# Bordetella pertussis Tohama I wild type and RisR (BP3222) deletion mutant under virulent and MgSO4-modulated growth: protein levels

Bordetella pertussis, the whooping cough bacterium, switches its virulence genes on and off through the BvgAS two-component system. Adding 50 mM MgSO4 to the medium shuts BvgAS off, giving an avirulent (Bvg−) state, while normal growth keeps it in the virulent (Bvg+) state. RisR, encoded by BP3222, is an OmpR-family response regulator. Whole-cell proteomes of the wild type and an isogenic BP3222 deletion mutant were compared under both conditions.

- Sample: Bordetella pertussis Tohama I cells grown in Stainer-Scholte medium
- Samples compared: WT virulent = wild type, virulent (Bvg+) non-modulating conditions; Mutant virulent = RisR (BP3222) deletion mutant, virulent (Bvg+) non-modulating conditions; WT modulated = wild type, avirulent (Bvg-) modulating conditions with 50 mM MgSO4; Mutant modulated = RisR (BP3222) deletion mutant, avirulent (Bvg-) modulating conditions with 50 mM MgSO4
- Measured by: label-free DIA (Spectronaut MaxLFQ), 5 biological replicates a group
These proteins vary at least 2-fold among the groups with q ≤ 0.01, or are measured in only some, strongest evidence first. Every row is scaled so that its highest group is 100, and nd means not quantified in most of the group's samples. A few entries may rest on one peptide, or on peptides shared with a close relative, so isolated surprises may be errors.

- Two component response regulator (ompR) | WT virulent = 100, Mutant virulent = 3, WT modulated = 93, Mutant modulated = 3
- Serotype 2 fimbrial subunit (fim2) | WT virulent = 9, Mutant virulent = 100, WT modulated = 1, Mutant modulated = 33
- UPF0337 protein BP1738 (BP1738) | WT virulent = 3, Mutant virulent = 6, WT modulated = 100, Mutant modulated = 63
- Phospholipase D family protein (BP3518) | WT virulent = 3, Mutant virulent = 11, WT modulated = 44, Mutant modulated = 100
- Filamentous hemagglutinin transporter protein FhaC (fhaC) | WT virulent = 5, Mutant virulent = 100, WT modulated = 3, Mutant modulated = 26
- Glycosyltransferase (BP1619) | WT virulent = 2, Mutant virulent = 5, WT modulated = 100, Mutant modulated = 75
- Protein FhaE (fhaE) | WT virulent = 6, Mutant virulent = 100, WT modulated = 3, Mutant modulated = 24
- Lipoprotein (BP2569) | WT virulent = 3, Mutant virulent = 11, WT modulated = 58, Mutant modulated = 100
- Outer protein D (bopD) | WT virulent = 100, Mutant virulent = 36, WT modulated = 3, Mutant modulated = 11
- Outer membrane usher protein FimC (fimC) | WT virulent = 4, Mutant virulent = 100, WT modulated = 5, Mutant modulated = 35
- Membrane protein (BP3517) | WT virulent = 4, Mutant virulent = 11, WT modulated = 63, Mutant modulated = 100
- Protein-lysine palmitoyltransferase CyaC (cyaC) | WT virulent = 100, Mutant virulent = 96, WT modulated = 5, Mutant modulated = 39
- Exported protein (BP1302) | WT virulent = 5, Mutant virulent = 12, WT modulated = 100, Mutant modulated = 86
- Capsular polysaccharide biosynthesis protein (vipC) | WT virulent = 4, Mutant virulent = 4, WT modulated = 100, Mutant modulated = 27
- DUF3008 family protein (BP2148) | WT virulent = 6, Mutant virulent = 18, WT modulated = 100, Mutant modulated = 76
- Membrane protein (BP0398) | WT virulent = 100, Mutant virulent = 50, WT modulated = 5, Mutant modulated = 9
- Type IV secretion system protein PtlF (ptlF) | WT virulent = 83, Mutant virulent = 100, WT modulated = 8, Mutant modulated = 19
- Cytoplasmic protein (BP1193) | WT virulent = 8, Mutant virulent = 28, WT modulated = 71, Mutant modulated = 100
- Exported protein (BP1723) | WT virulent = 100, Mutant virulent = 17, WT modulated = 15, Mutant modulated = 8
- Capsular polysaccharide export protein (wcbA) | WT virulent = 6, Mutant virulent = 6, WT modulated = 100, Mutant modulated = 22
- DUF3120 domain-containing protein (BP0500) | WT virulent = 100, Mutant virulent = 62, WT modulated = 10, Mutant modulated = 15
- Type IV secretion system protein PtlE (ptlE) | WT virulent = 97, Mutant virulent = 100, WT modulated = 7, Mutant modulated = 11
- Uncharacterized protein (BP2496) | WT virulent = 7, Mutant virulent = 16, WT modulated = 100, Mutant modulated = 43
- Exported protein (BP1252) | WT virulent = 100, Mutant virulent = 79, WT modulated = 8, Mutant modulated = 16
- Regulatory protein BvgR (bvgR) | WT virulent = 100, Mutant virulent = 83, WT modulated = 9, Mutant modulated = 24
- Exported protein (BP2924) | WT virulent = 97, Mutant virulent = 100, WT modulated = 8, Mutant modulated = 24
- Type IV secretion system protein PtlH (ptlH) | WT virulent = 74, Mutant virulent = 100, WT modulated = 8, Mutant modulated = 17
- Exported protein (BP0261) | WT virulent = 51, Mutant virulent = 80, WT modulated = 13, Mutant modulated = 100
- Exported protein (BP3575) | WT virulent = 47, Mutant virulent = 100, WT modulated = 17, Mutant modulated = 63
- Uncharacterized protein (BP3723) | WT virulent = 9, Mutant virulent = 16, WT modulated = 43, Mutant modulated = 100
- Capsule polysaccharide export inner-membrane protein (kpsE) | WT virulent = 9, Mutant virulent = 13, WT modulated = 100, Mutant modulated = 99
- Toxin (BP1251) | WT virulent = 100, Mutant virulent = 71, WT modulated = 9, Mutant modulated = 14
- Pertussis toxin subunit 2 (ptxB) | WT virulent = 100, Mutant virulent = 84, WT modulated = 11, Mutant modulated = 18
- Exported protein (BP3732) | WT virulent = 17, Mutant virulent = 38, WT modulated = 66, Mutant modulated = 100
- Oxidoreductase (BP0901) | WT virulent = 13, Mutant virulent = 25, WT modulated = 92, Mutant modulated = 100
- UbiE/COQ5 methyltransferase family protein (BP3838) | WT virulent = 65, Mutant virulent = 23, WT modulated = 100, Mutant modulated = 19
- Lipoprotein (BP2139) | WT virulent = 15, Mutant virulent = 65, WT modulated = 46, Mutant modulated = 100
- Chaperone protein FimB/FhaD (fimB) | WT virulent = 100, Mutant virulent = 85, WT modulated = 13, Mutant modulated = 20
- Probable oxidoreductase (BP0900) | WT virulent = 15, Mutant virulent = 20, WT modulated = 100, Mutant modulated = 82
- Exported protein (BP3501) | WT virulent = 14, Mutant virulent = 29, WT modulated = 100, Mutant modulated = 93
- Probable chemoreceptor glutamine deamidase CheD (cheD) | WT virulent = 100, Mutant virulent = 19, WT modulated = 72, Mutant modulated = 22
- Adenine DNA glycosylase (mutY) | WT virulent = 82, Mutant virulent = 20, WT modulated = 100, Mutant modulated = 19
- Probable aldehyde reductase (BP1609) | WT virulent = 13, Mutant virulent = 16, WT modulated = 100, Mutant modulated = 26
- Capsular polysaccharide biosynthesis protein (wbpO) | WT virulent = 14, Mutant virulent = 20, WT modulated = 100, Mutant modulated = 84
- Probable enoyl-CoA hydratase/isomerase (BP0627) | WT virulent = 15, Mutant virulent = 23, WT modulated = 100, Mutant modulated = 49
- Glutamine--fructose-6-phosphate aminotransferase [isomerizing] (glmS) | WT virulent = 14, Mutant virulent = 21, WT modulated = 100, Mutant modulated = 76
- Exported protein (BP2066) | WT virulent = 18, Mutant virulent = 55, WT modulated = 37, Mutant modulated = 100
- Segregation and condensation protein A (scpA) | WT virulent = 48, Mutant virulent = 27, WT modulated = 100, Mutant modulated = 28
- HlyD family secretion protein (BP3815) | WT virulent = 100, Mutant virulent = 29, WT modulated = 84, Mutant modulated = 24
- Membrane protein (BP3180) | WT virulent = 98, Mutant virulent = 100, WT modulated = 21, Mutant modulated = 54
- Succinate dehydrogenase cytochrome b556 subunit (sdhC) | WT virulent = 15, Mutant virulent = 100, WT modulated = 18, Mutant modulated = 68
- Pyruvate dehydrogenase E1 beta subunit (BP0628) | WT virulent = 17, Mutant virulent = 23, WT modulated = 100, Mutant modulated = 44
- Uncharacterized protein (BP0189) | WT virulent = 16, Mutant virulent = 26, WT modulated = 73, Mutant modulated = 100
- Dodecin domain-containing protein (BP1565) | WT virulent = 18, Mutant virulent = 27, WT modulated = 70, Mutant modulated = 100
- Capsular polysaccharide biosynthesis protein (wbpP) | WT virulent = 18, Mutant virulent = 26, WT modulated = 100, Mutant modulated = 99
- Uncharacterized protein (BP3497) | WT virulent = 23, Mutant virulent = 40, WT modulated = 81, Mutant modulated = 100
- Exported protein (BP3088) | WT virulent = 18, Mutant virulent = 33, WT modulated = 49, Mutant modulated = 100
- Pyruvate dehydrogenase E1 component, alpha subunit (pdhA) | WT virulent = 19, Mutant virulent = 25, WT modulated = 100, Mutant modulated = 47
- Cell division ATP-binding protein FtsE (ftsE) | WT virulent = 71, Mutant virulent = 28, WT modulated = 100, Mutant modulated = 35
- Autotransporter (BP0529) | WT virulent = 100, Mutant virulent = 76, WT modulated = 18, Mutant modulated = 22
- Substrate-CoA ligase (BP0624) | WT virulent = 19, Mutant virulent = 26, WT modulated = 100, Mutant modulated = 49
- Membrane protein (BP3689) | WT virulent = 19, Mutant virulent = 42, WT modulated = 60, Mutant modulated = 100
- Cold shock-like protein CspA (BP2757) | WT virulent = 22, Mutant virulent = 42, WT modulated = 92, Mutant modulated = 100
- histidine kinase (BP3223) | WT virulent = 100, Mutant virulent = 41, WT modulated = 100, Mutant modulated = 46
- Oxidoreductase (BP1581) | WT virulent = 20, Mutant virulent = 28, WT modulated = 78, Mutant modulated = 100
- Pantothenate synthetase (panC) | WT virulent = 94, Mutant virulent = 30, WT modulated = 100, Mutant modulated = 33
- Uncharacterized protein (BP3499) | WT virulent = 24, Mutant virulent = 31, WT modulated = 100, Mutant modulated = 96
- Binding-protein-dependent transport protein (BP2056) | WT virulent = 30, Mutant virulent = 22, WT modulated = 100, Mutant modulated = 73
- Filamentous hemagglutinin (fhaB) | WT virulent = 62, Mutant virulent = 100, WT modulated = 19, Mutant modulated = 65
- Transport system periplasmic protein (BP3704) | WT virulent = 20, Mutant virulent = 28, WT modulated = 87, Mutant modulated = 100
- Lipoprotein (BP2886) | WT virulent = 22, Mutant virulent = 46, WT modulated = 85, Mutant modulated = 100
- AsnC-family transcriptional regulator (BP0468) | WT virulent = 22, Mutant virulent = 24, WT modulated = 100, Mutant modulated = 92
- Adhesin (fhaS) | WT virulent = 39, Mutant virulent = 100, WT modulated = 21, Mutant modulated = 54
- Dermonecrotic toxin (dnt) | WT virulent = 100, Mutant virulent = 98, WT modulated = 21, Mutant modulated = 37
- Glyoxalase/Bleomycin resistance-like N-terminal domain-containing protein (BP2918) | WT virulent = 20, Mutant virulent = 96, WT modulated = 68, Mutant modulated = 100
- Anti-sigma factor antagonist (BP2226) | WT virulent = 100, Mutant virulent = 81, WT modulated = 22, Mutant modulated = 32
- Outer protein B (bopB) | WT virulent = 100, Mutant virulent = 69, WT modulated = 22, Mutant modulated = 37
- Formyl-CoA transferase (BP1305) | WT virulent = 24, Mutant virulent = 42, WT modulated = 86, Mutant modulated = 100
- Type III secretion system chaperone (bscW) | WT virulent = 100, Mutant virulent = 63, WT modulated = 22, Mutant modulated = 26
- Regulatory protein (bcrH2) | WT virulent = 100, Mutant virulent = 75, WT modulated = 23, Mutant modulated = 24
- ABC transport protein, ATP-binding component (BP2744) | WT virulent = 31, Mutant virulent = 79, WT modulated = 26, Mutant modulated = 100
- ABC transport solute-binding protein (BP2747) | WT virulent = 40, Mutant virulent = 85, WT modulated = 26, Mutant modulated = 100
- Glycerol kinase (glpK) | WT virulent = 91, Mutant virulent = 31, WT modulated = 100, Mutant modulated = 40
- Probable aldehyde dehydrogenase (BP0360) | WT virulent = 30, Mutant virulent = 50, WT modulated = 44, Mutant modulated = 100
- Outer membrane efflux protein (BP3812) | WT virulent = 100, Mutant virulent = 26, WT modulated = 62, Mutant modulated = 28
- Prepilin leader peptidase/N-methyltransferase (BP3818) | WT virulent = 81, Mutant virulent = 33, WT modulated = 100, Mutant modulated = 36
- HTH cro/C1-type domain-containing protein (BP3837) | WT virulent = 77, Mutant virulent = 35, WT modulated = 100, Mutant modulated = 32
- Quaternary amine transport ATP-binding protein (BP2057) | WT virulent = 31, Mutant virulent = 24, WT modulated = 100, Mutant modulated = 56
- Exported protein (BP3827) | WT virulent = 100, Mutant virulent = 39, WT modulated = 49, Mutant modulated = 24
- DUF1232 domain-containing protein (BP3799) | WT virulent = 100, Mutant virulent = 89, WT modulated = 26, Mutant modulated = 50
- Periplasmic solute-binding protein (smoM) | WT virulent = 75, Mutant virulent = 100, WT modulated = 26, Mutant modulated = 67
- Dephospho-CoA kinase (coaE) | WT virulent = 100, Mutant virulent = 34, WT modulated = 92, Mutant modulated = 33
- Exported protein (BP1192) | WT virulent = 28, Mutant virulent = 33, WT modulated = 59, Mutant modulated = 100
- Cell division protein ZapD (zapD) | WT virulent = 100, Mutant virulent = 32, WT modulated = 84, Mutant modulated = 35
- ABC transport protein, ATP-binding component (BP2743) | WT virulent = 36, Mutant virulent = 82, WT modulated = 31, Mutant modulated = 100
- Exported protein (BP0395) | WT virulent = 100, Mutant virulent = 97, WT modulated = 29, Mutant modulated = 53
- Lipoprotein (BP0177) | WT virulent = 39, Mutant virulent = 72, WT modulated = 75, Mutant modulated = 100
- Cell division protein FtsX (BP3833) | WT virulent = 100, Mutant virulent = 43, WT modulated = 73, Mutant modulated = 41
- Lipoprotein (BP0178) | WT virulent = 84, Mutant virulent = 100, WT modulated = 32, Mutant modulated = 41
- Transcriptional regulator (BP0744) | WT virulent = 100, Mutant virulent = 85, WT modulated = 31, Mutant modulated = 30
- Phospholipase A1 (BP0878) | WT virulent = 32, Mutant virulent = 55, WT modulated = 82, Mutant modulated = 100
- ABC transporter ATP-binding protein (BP3576) | WT virulent = 57, Mutant virulent = 100, WT modulated = 35, Mutant modulated = 70
- Citrate synthase (prpC) | WT virulent = 35, Mutant virulent = 40, WT modulated = 100, Mutant modulated = 84
- ABC transport protein, substrate-binding component (BP2418) | WT virulent = 35, Mutant virulent = 78, WT modulated = 57, Mutant modulated = 100
- ABC transporter ATP-binding protein (BP3577) | WT virulent = 58, Mutant virulent = 100, WT modulated = 42, Mutant modulated = 75
- Thiamine pyrimidine synthase (BP0593) | WT virulent = 33, Mutant virulent = 66, WT modulated = 65, Mutant modulated = 100
- Glycosyl transferases (BP3671) | WT virulent = 32, Mutant virulent = 40, WT modulated = 100, Mutant modulated = 89
- Amino acid ABC transporter ATP-binding protein (BP3828) | WT virulent = 100, Mutant virulent = 45, WT modulated = 100, Mutant modulated = 59
- Iron-sulfur protein (BP2804) | WT virulent = 52, Mutant virulent = 37, WT modulated = 100, Mutant modulated = 89
- Potassium channel protein (BP3606) | WT virulent = 100, Mutant virulent = 99, WT modulated = 36, Mutant modulated = 50
- Probable short-chain dehydrogenase (BP1222) | WT virulent = 34, Mutant virulent = 64, WT modulated = 73, Mutant modulated = 100
- Probable parvulin-type peptidyl-prolyl cis-trans isomerase (BP3561) | WT virulent = 100, Mutant virulent = 84, WT modulated = 39, Mutant modulated = 61
- Decarboxylase (BP3498) | WT virulent = 36, Mutant virulent = 59, WT modulated = 98, Mutant modulated = 100
- Exported protein (BP3568) | WT virulent = 52, Mutant virulent = 98, WT modulated = 40, Mutant modulated = 100
- Amino acid ABC transporter permease protein (BP3830) | WT virulent = 100, Mutant virulent = 48, WT modulated = 93, Mutant modulated = 52
- Probable thiol:disulfide interchange protein DsbC (dsbC) | WT virulent = 92, Mutant virulent = 100, WT modulated = 39, Mutant modulated = 51
- Lipoprotein (BP0876) | WT virulent = 71, Mutant virulent = 100, WT modulated = 39, Mutant modulated = 69
- Serotype 3 fimbrial subunit (fim3) | WT virulent = 41, Mutant virulent = 100, WT modulated = 39, Mutant modulated = 97
- Succinate-semialdehyde dehydrogenase [NADP+] (gabD) | WT virulent = 58, Mutant virulent = 44, WT modulated = 100, Mutant modulated = 62
- Glycolate oxidase subunit (glcE) | WT virulent = 42, Mutant virulent = 82, WT modulated = 40, Mutant modulated = 100
- L-lactate dehydrogenase (lldD) | WT virulent = 100, Mutant virulent = 90, WT modulated = 42, Mutant modulated = 49
- GntR family transcriptional regulator (BP3699) | WT virulent = 86, Mutant virulent = 100, WT modulated = 39, Mutant modulated = 73
- Branched-chain amino acid-binding protein (BP1948) | WT virulent = 70, Mutant virulent = 100, WT modulated = 40, Mutant modulated = 94
- Protease (degQ) | WT virulent = 40, Mutant virulent = 49, WT modulated = 100, Mutant modulated = 97
- Zinc protease (BP2497) | WT virulent = 100, Mutant virulent = 85, WT modulated = 44, Mutant modulated = 46
- D-amino acid dehydrogenase small subunit (BP3009) | WT virulent = 100, Mutant virulent = 92, WT modulated = 41, Mutant modulated = 54
- Branched-chain amino acid transport permease (BP3573) | WT virulent = 55, Mutant virulent = 100, WT modulated = 41, Mutant modulated = 90
- Probable acetyltransferase (bplB) | WT virulent = 40, Mutant virulent = 39, WT modulated = 99, Mutant modulated = 100
- Phosphoribosyl-AMP cyclohydrolase (hisI) | WT virulent = 59, Mutant virulent = 100, WT modulated = 45, Mutant modulated = 77
- ABM domain-containing protein (BP2024) | WT virulent = 42, Mutant virulent = 100, WT modulated = 59, Mutant modulated = 79
- Pyruvate dehydrogenase E1 component (aceE) | WT virulent = 49, Mutant virulent = 47, WT modulated = 100, Mutant modulated = 66
- Branched-chain amino acid transport permease (BP3574) | WT virulent = 77, Mutant virulent = 100, WT modulated = 43, Mutant modulated = 81
- 3-hydroxybutyryl-CoA dehydrogenase (BP0217) | WT virulent = 49, Mutant virulent = 43, WT modulated = 100, Mutant modulated = 69
- Arginase (BP1531) | WT virulent = 46, Mutant virulent = 90, WT modulated = 72, Mutant modulated = 100
- Amino acid ABC transporter permease protein (BP3829) | WT virulent = 100, Mutant virulent = 46, WT modulated = 79, Mutant modulated = 54
- Tol-Pal system protein TolB (tolB) | WT virulent = 80, Mutant virulent = 100, WT modulated = 43, Mutant modulated = 65
- Glutathione transport system permease protein GsiC (BP2395) | WT virulent = 100, Mutant virulent = 100, WT modulated = 46, Mutant modulated = 71
- AsnC-family transcriptional regulator (BP2981) | WT virulent = 47, Mutant virulent = 59, WT modulated = 100, Mutant modulated = 76
- UDP-glucose 6-dehydrogenase (rkpK) | WT virulent = 71, Mutant virulent = 100, WT modulated = 45, Mutant modulated = 80
- LysR-family regulatory protein (BP2520) | WT virulent = 83, Mutant virulent = 100, WT modulated = 46, Mutant modulated = 50
- Sulfate transporter (BP2143) | WT virulent = 100, Mutant virulent = 69, WT modulated = 47, Mutant modulated = 59
- Exported protein (BP2553) | WT virulent = 72, Mutant virulent = 100, WT modulated = 45, Mutant modulated = 89
- Lipoprotein (BP0017) | WT virulent = 44, Mutant virulent = 54, WT modulated = 100, Mutant modulated = 95
- Glutathione import ATP-binding protein GsiA (BP2397) | WT virulent = 91, Mutant virulent = 100, WT modulated = 48, Mutant modulated = 71
- Membrane transport protein (BP2451) | WT virulent = 58, Mutant virulent = 87, WT modulated = 48, Mutant modulated = 100
- histidine kinase (BP2548) | WT virulent = 49, Mutant virulent = 100, WT modulated = 51, Mutant modulated = 94
- Ferredoxin (BP3579) | WT virulent = 100, Mutant virulent = 65, WT modulated = 47, Mutant modulated = 46
- Quercetin 2,3-dioxygenase (BP1600) | WT virulent = 49, Mutant virulent = 54, WT modulated = 100, Mutant modulated = 76
- Glutathione transport system permease protein GsiD (BP2394) | WT virulent = 95, Mutant virulent = 100, WT modulated = 49, Mutant modulated = 79
- Virulence sensor protein BvgS (bvgS) | WT virulent = 100, Mutant virulent = 94, WT modulated = 49, Mutant modulated = 62
- Exported protein (BP2068) | WT virulent = 49, Mutant virulent = 73, WT modulated = 54, Mutant modulated = 100
- Putative pterin-4-alpha-carbinolamine dehydratase (BP3325) | WT virulent = 81, Mutant virulent = 100, WT modulated = 48, Mutant modulated = 49
- UDP-N-acetylglucosamine 2-epimerase (bplD) | WT virulent = 52, Mutant virulent = 50, WT modulated = 100, Mutant modulated = 99

The response regulator encoded by BP3222 is near the detection floor in both mutant groups, as expected for the deletion. Pertussis toxin secretion proteins (PtlE, PtlF, PtlH), CyaC and BvgR are highest in the two unsupplemented groups and drop steeply with MgSO4, while the capsule proteins VipC, WcbA and KpsE peak under modulating conditions, matching the known Bvg switch. Fim2, FimC, FhaC and FhaE peak in the virulent mutant; Fim2 expression is phase-variable in this species, so a shift in fimbrial serotype within the mutant culture may contribute.